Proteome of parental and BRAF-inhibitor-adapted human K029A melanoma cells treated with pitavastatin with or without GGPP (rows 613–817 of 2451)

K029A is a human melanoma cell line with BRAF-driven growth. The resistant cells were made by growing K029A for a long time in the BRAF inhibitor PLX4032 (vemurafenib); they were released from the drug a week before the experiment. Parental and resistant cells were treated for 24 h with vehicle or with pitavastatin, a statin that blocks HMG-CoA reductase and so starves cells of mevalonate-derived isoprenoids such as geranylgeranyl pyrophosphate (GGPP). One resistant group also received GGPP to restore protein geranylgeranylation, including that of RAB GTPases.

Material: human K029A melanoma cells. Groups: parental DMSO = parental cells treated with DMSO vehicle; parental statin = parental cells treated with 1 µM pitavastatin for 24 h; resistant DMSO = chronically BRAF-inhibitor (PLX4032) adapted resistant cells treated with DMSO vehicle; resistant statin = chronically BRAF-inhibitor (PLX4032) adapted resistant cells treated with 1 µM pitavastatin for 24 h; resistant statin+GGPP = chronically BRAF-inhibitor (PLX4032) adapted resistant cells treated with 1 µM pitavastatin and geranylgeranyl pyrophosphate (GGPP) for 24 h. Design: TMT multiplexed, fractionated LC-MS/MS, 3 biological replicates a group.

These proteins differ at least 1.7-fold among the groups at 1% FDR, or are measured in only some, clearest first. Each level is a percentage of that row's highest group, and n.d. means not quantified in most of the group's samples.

gene name,description,parental DMSO,parental statin,resistant DMSO,resistant statin,resistant statin+GGPP
PSAP,Prosaposin,80,100,27,66,27
CROCC,Rootletin,97,100,28,29,29
ADGRE5,Adhesion G protein-coupled receptor E5,24,31,72,100,70
E2F4,Transcription factor E2F4,25,26,100,79,93
DECR1,"2,4-dienoyl-CoA reductase [(3E)-enoyl-CoA-producing], mitochondrial",100,96,27,32,27
RAD18,E3 ubiquitin-protein ligase RAD18,26,26,100,75,97
NUSAP1,Nucleolar and spindle-associated protein 1,100,90,41,26,45
TRPV4,Transient receptor potential cation channel subfamily V member 4,23,24,57,100,49
EPB41,Protein 4.1,96,100,28,33,31
TRHDE,Thyrotropin-releasing hormone-degrading ectoenzyme,22,22,98,64,100
HADHB,"Trifunctional enzyme subunit beta, mitochondrial",100,99,28,35,30
PGAP4,GPI-N-acetylgalactosamine transferase PGAP4,97,100,13,8,12
GGA2,ADP-ribosylation factor-binding protein GGA2,100,86,36,26,35
ABCC2,ATP-binding cassette sub-family C member 2,92,100,28,34,32
STARD13,StAR-related lipid transfer protein 13,27,25,100,91,97
PFAS,Phosphoribosylformylglycinamidine synthase,29,28,100,83,100
SNX18,Sorting nexin-18,100,98,29,26,26
CLSTN1,Calsyntenin-1,27,29,25,100,26
SLC11A2,Natural resistance-associated macrophage protein 2,98,100,19,33,25
LDLR,Low-density lipoprotein receptor,26,40,60,100,53
BIN3,Bridging integrator 3,28,29,100,69,84
HADHA,"Trifunctional enzyme subunit alpha, mitochondrial",99,100,28,36,31
MEAK7,MTOR-associated protein MEAK7,27,29,91,100,93
GAB2,GRB2-associated-binding protein 2,96,100,26,30,28
STK17A,Serine/threonine-protein kinase 17A,97,100,33,27,30
GNE,Bifunctional UDP-N-acetylglucosamine 2-epimerase/N-acetylmannosamine kinase,27,29,65,100,60
PIP4K2B,Phosphatidylinositol 5-phosphate 4-kinase type-2 beta,100,95,29,31,29
RNF24,RING finger protein 24,21,25,81,100,72
PTS,6-pyruvoyl tetrahydrobiopterin synthase,24,21,100,80,99
TPM4,Tropomyosin alpha-4 chain,30,28,82,39,100
RABL6,Rab-like protein 6,100,99,29,29,29
CDKN1C,Cyclin-dependent kinase inhibitor 1C,12,14,100,81,66
NBEAL1,Neurobeachin-like protein 1,98,100,29,36,31
STARD4,StAR-related lipid transfer protein 4,87,100,22,23,20
EPB41L1,Band 4.1-like protein 1,28,29,91,100,88
PTMS,Parathymosin,35,25,60,100,62
CCN1,CCN family member 1,8,24,100,74,88
ATP6V1C1,V-type proton ATPase subunit C 1,100,91,29,29,30
NHSL3,NHS-like protein 3,100,90,25,31,22
PDCD4,Programmed cell death protein 4,31,27,49,100,50
SERINC5,Serine incorporator 5,84,100,19,30,24
SLC16A1,Monocarboxylate transporter 1,29,28,84,96,100
CD63,CD63 antigen,98,100,25,35,33
CDC6,Cell division control protein 6 homolog,100,98,88,28,81
APOL2,Apolipoprotein L2,95,100,29,38,33
AK3,"GTP:AMP phosphotransferase AK3, mitochondrial",93,100,29,36,31
CD151,CD151 antigen,27,28,78,100,78
ANTXR1,Anthrax toxin receptor 1,21,21,86,100,80
ARMCX3,Armadillo repeat-containing X-linked protein 3,96,100,29,39,30
PTK7,Inactive tyrosine-protein kinase 7,99,100,27,30,25
DHRS7,Dehydrogenase/reductase SDR family member 7,98,100,29,36,32
PDXDC1,Pyridoxal-dependent decarboxylase domain-containing protein 1,100,100,29,34,33
NAGA,Alpha-N-acetylgalactosaminidase,98,100,21,25,22
BCAR1,Breast cancer anti-estrogen resistance protein 1,31,29,100,80,82
EHBP1L1,EH domain-binding protein 1-like protein 1,29,30,84,100,84
RBMS2,"RNA-binding motif, single-stranded-interacting protein 2",21,20,100,74,88
SNX30,Sorting nexin-30,100,98,29,30,27
DUSP10,Dual specificity protein phosphatase 10,100,86,23,25,20
JAM3,Junctional adhesion molecule C,24,26,79,100,78
IDI1,Isopentenyl-diphosphate Delta-isomerase 1,97,100,27,29,29
COL19A1,Collagen alpha-1(XIX) chain,24,26,55,100,48
PDE4D,"3',5'-cyclic-AMP phosphodiesterase 4D",100,88,23,29,26
CPT1A,"Carnitine O-palmitoyltransferase 1, liver isoform",97,100,27,33,32
ATP6V1E1,V-type proton ATPase subunit E 1,100,98,30,31,31
PRKCSH,Glucosidase 2 subunit beta,29,30,66,100,80
SIPA1L2,Signal-induced proliferation-associated 1-like protein 2,97,100,23,29,27
NAA11,N-alpha-acetyltransferase 11,8,8,100,78,100
SERINC3,Serine incorporator 3,29,34,76,100,72
DCTD,Deoxycytidylate deaminase,32,28,97,92,100
IFI16,Gamma-interferon-inducible protein 16,100,98,31,32,31
TMA16,Translation machinery-associated protein 16,30,31,100,84,92
ERBB3,Receptor tyrosine-protein kinase erbB-3,26,30,53,100,50
CNDP2,Cytosolic non-specific dipeptidase,100,97,33,31,32
DAG1,Dystroglycan 1,27,30,50,100,49
HPCAL1,Hippocalcin-like protein 1,31,29,85,100,87
CRACD,Capping protein-inhibiting regulator of actin dynamics,100,99,33,30,28
GLUL,Glutamine synthetase,100,90,27,24,25
VPS35L,VPS35 endosomal protein sorting factor-like,32,31,93,100,95
IGSF8,Immunoglobulin superfamily member 8,89,100,28,42,31
VPS8,Vacuolar protein sorting-associated protein 8 homolog,100,100,31,38,32
USP11,Ubiquitin carboxyl-terminal hydrolase 11,20,22,100,96,90
PFKFB2,"6-phosphofructo-2-kinase/fructose-2,6-bisphosphatase 2",100,90,23,23,23
MISP,Mitotic interactor and substrate of PLK1,19,20,100,59,87
HSPA2,Heat shock-related 70 kDa protein 2,99,100,31,35,34
PLAA,Phospholipase A-2-activating protein,31,32,97,98,100
NARS2,Asparaginyl-tRNA synthetase,100,100,28,28,27
TBX3,T-box transcription factor TBX3,27,29,100,51,85
PYCR3,Pyrroline-5-carboxylate reductase,29,27,95,87,100
STX3,Syntaxin-3,99,100,34,29,30
HLA-F,"HLA class I histocompatibility antigen, alpha chain F",89,100,24,37,24
LPIN1,Phosphatidate phosphatase LPIN1,100,100,25,35,28
CARMIL1,F-actin-uncapping protein LRRC16A,98,100,31,35,32
BIRC7,Baculoviral IAP repeat-containing protein 7,100,85,20,21,22
MTAP,S-methyl-5'-thioadenosine phosphorylase,31,32,99,100,98
ALDH1A2,Retinal dehydrogenase 2,18,23,92,100,94
ALDH5A1,"Succinate-semialdehyde dehydrogenase, mitochondrial",98,100,30,36,32
UGCG,Ceramide glucosyltransferase,72,100,30,40,32
PHLDB1,Pleckstrin homology-like domain family B member 1,31,32,93,100,91
ECE1,Endothelin-converting enzyme 1,28,34,88,100,84
TNFRSF1A,Tumor necrosis factor receptor superfamily member 1A,17,22,38,100,44
WDR91,WD repeat-containing protein 91,100,100,31,38,35
CERK,Ceramide kinase,89,100,25,34,43
ZCCHC24,Zinc finger CCHC domain-containing protein 24,18,21,72,100,67
PLA2G4A,Cytosolic phospholipase A2,100,95,26,28,28
POLG,DNA polymerase subunit gamma-1,96,100,31,43,34
MAOA,Amine oxidase [flavin-containing] A,92,100,26,32,32
JUP,Junction plakoglobin,99,100,27,49,31
SHROOM2,Protein Shroom2,34,30,100,69,93
NIN,Ninein,100,95,32,32,32
SORT1,Sortilin,100,96,22,31,23
ZC3H11A,Zinc finger CCCH domain-containing protein 11A,96,100,31,36,34
MYBBP1A,Myb-binding protein 1A,32,33,97,97,100
CACNA2D1,Voltage-dependent calcium channel subunit alpha-2/delta-1,19,20,86,100,88
SYNPO,Synaptopodin,24,27,100,83,88
ERP29,Endoplasmic reticulum resident protein 29,100,95,33,35,32
SORBS1,Sorbin and SH3 domain-containing protein 1,96,100,31,33,28
ERMP1,Endoplasmic reticulum metallopeptidase 1,96,100,30,36,34
LPCAT2,Lysophosphatidylcholine acyltransferase 2,26,30,94,100,91
MAP4K5,Mitogen-activated protein kinase kinase kinase kinase 5,31,29,98,93,100
SLC39A6,Zinc transporter ZIP6,91,100,26,36,29
TGFBR2,TGF-beta receptor type-2,22,25,88,100,73
CST3,Cystatin-C,26,29,30,100,30
SPRY2,Protein sprouty homolog 2,23,22,84,100,75
SOX6,Transcription factor SOX-6,100,92,32,49,29
ATP6V1H,V-type proton ATPase subunit H,100,95,32,33,33
FSD1,Fibronectin type III and SPRY domain-containing protein 1,22,21,90,93,100
FOSL2,Fos-related antigen 2,26,29,100,66,84
SEPTIN6,Septin-6,100,96,32,34,33
RCAN3,Calcipressin-3,100,92,22,33,28
LRIG3,Leucine-rich repeats and immunoglobulin-like domains protein 3,27,29,98,100,82
MCCC1,"Methylcrotonoyl-CoA carboxylase subunit alpha, mitochondrial",100,99,32,43,34
THTPA,Thiamine-triphosphatase,23,25,80,100,97
ATP11A,Phospholipid-transporting ATPase,95,100,31,38,36
PM20D2,Xaa-Arg dipeptidase,27,25,100,74,97
TUBE1,Tubulin epsilon chain,28,27,100,66,88
ZFP36L1,mRNA decay activator protein ZFP36L1,26,26,100,91,75
DPCD,Protein DPCD,32,32,100,96,99
LRCH3,DISP complex protein LRCH3,100,98,33,36,34
VASP,Vasodilator-stimulated phosphoprotein,34,32,92,100,86
CD55,Complement decay-accelerating factor,30,33,63,100,56
PECR,Peroxisomal trans-2-enoyl-CoA reductase,100,94,20,30,26
AFF1,AF4/FMR2 family member 1,85,100,25,28,26
SELENOO,"Protein adenylyltransferase SelO, mitochondrial",100,99,28,29,30
IQGAP3,Ras GTPase-activating-like protein IQGAP3,31,33,89,96,100
MYADM,Myeloid-associated differentiation marker,26,25,81,100,75
CPNE1,Copine-1,100,98,33,37,34
PALM,Paralemmin-1,100,86,43,32,19
DNASE1L1,Deoxyribonuclease-1-like 1,27,30,83,100,73
NANS,N-acetylneuraminate-9-phosphate synthase,100,100,34,36,32
TMEM59,Transmembrane protein 59,30,36,77,100,82
PDLIM7,PDZ and LIM domain protein 7,34,33,93,100,87
CSTB,Cystatin-B,100,94,31,33,34
TGFB1I1,Transforming growth factor beta-1-induced transcript 1 protein,33,31,100,98,88
USP48,Ubiquitin carboxyl-terminal hydrolase 48,100,100,33,36,36
ATP6V0D1,V-type proton ATPase subunit,100,100,36,38,33
IL6ST,Interleukin-6 receptor subunit beta,29,34,50,100,50
TARS3,"Threonine--tRNA ligase 2, cytoplasmic",95,100,29,30,29
FAM210B,"Protein FAM210B, mitochondrial",99,100,26,33,33
P4HA2,Prolyl 4-hydroxylase subunit alpha-2,31,33,63,100,52
IGF2R,Cation-independent mannose-6-phosphate receptor,88,100,32,41,37
DUSP3,Dual specificity protein phosphatase 3,100,91,29,30,29
AGRN,Agrin,31,36,53,100,53
TRMU,Mitochondrial tRNA-specific 2-thiouridylase 1,99,100,34,35,34
CORO7,Coronin-7,100,97,34,36,34
GNPTG,N-acetylglucosamine-1-phosphotransferase subunit gamma,100,89,25,29,25
VAMP8,Vesicle-associated membrane protein 8,92,100,26,30,25
IGFBP7,Insulin-like growth factor-binding protein 7,100,100,25,65,26
MTSS2,Protein MTSS 2,23,22,100,73,84
GMNN,Geminin,100,86,55,25,58
FAR1,Fatty acyl-CoA reductase 1,91,100,33,34,42
SNAP29,Synaptosomal-associated protein 29,100,95,34,34,34
CAMK2D,Calcium/calmodulin-dependent protein kinase type II subunit delta,33,34,95,100,87
TIAM1,Rho guanine nucleotide exchange factor TIAM1,24,26,80,100,75
SPDL1,Protein Spindly,27,31,54,54,100
HLA-A,"HLA class I histocompatibility antigen, A alpha chain",92,100,33,44,34
SCPEP1,Retinoid-inducible serine carboxypeptidase,100,93,38,33,35
ACSS2,"Acetyl-coenzyme A synthetase, cytoplasmic",86,100,31,40,32
THYN1,Thymocyte nuclear protein 1,36,34,100,96,88
PDIA5,Protein disulfide-isomerase A5,100,100,34,41,35
MPRIP,Myosin phosphatase Rho-interacting protein,33,36,100,61,89
CENPE,Centromere-associated protein E,32,33,43,63,100
CNNM4,Metal transporter CNNM4,92,100,33,39,35
GALNT1,Polypeptide N-acetylgalactosaminyltransferase 1,97,100,34,39,37
RIN1,Ras and Rab interactor 1,31,28,92,89,100
CDKN2C,Cyclin-dependent kinase 4 inhibitor C,33,36,95,97,100
LRP1,Prolow-density lipoprotein receptor-related protein 1,31,37,60,100,65
SH3BGRL,Adapter SH3BGRL,100,86,27,31,31
TPMT,Thiopurine S-methyltransferase,100,92,34,35,32
CORO1C,Coronin-1C,99,100,34,36,38
GOLGA7B,Golgin subfamily A member 7B,91,100,32,42,29
SAMD9,Sterile alpha motif domain-containing protein 9,35,34,89,100,80
FAR2,Fatty acyl-CoA reductase 2,100,100,33,37,38
OSTM1,Osteopetrosis-associated transmembrane protein 1,100,93,32,31,29
IL16,Pro-interleukin-16,99,100,27,35,29
AP1G2,AP-1 complex subunit gamma-like 2,100,89,35,34,33
ZEB2,Zinc finger E-box-binding homeobox 2,100,98,34,40,33
SCO1,"Protein SCO1 homolog, mitochondrial",33,35,100,97,91
C3,Complement C3,26,29,35,100,28
SERPINB8,Serpin B8,34,35,100,97,92
RRAS,Ras-related protein R-Ras,34,33,97,100,94
CCN2,CCN family member 2,23,26,100,89,83
GPAT3,Glycerol-3-phosphate acyltransferase 3,29,29,86,100,83
AAMDC,Mth938 domain-containing protein,100,94,28,33,30
CDYL,Chromodomain Y-like protein,96,100,34,39,38
IMPA1,Inositol monophosphatase 1,100,96,39,36,35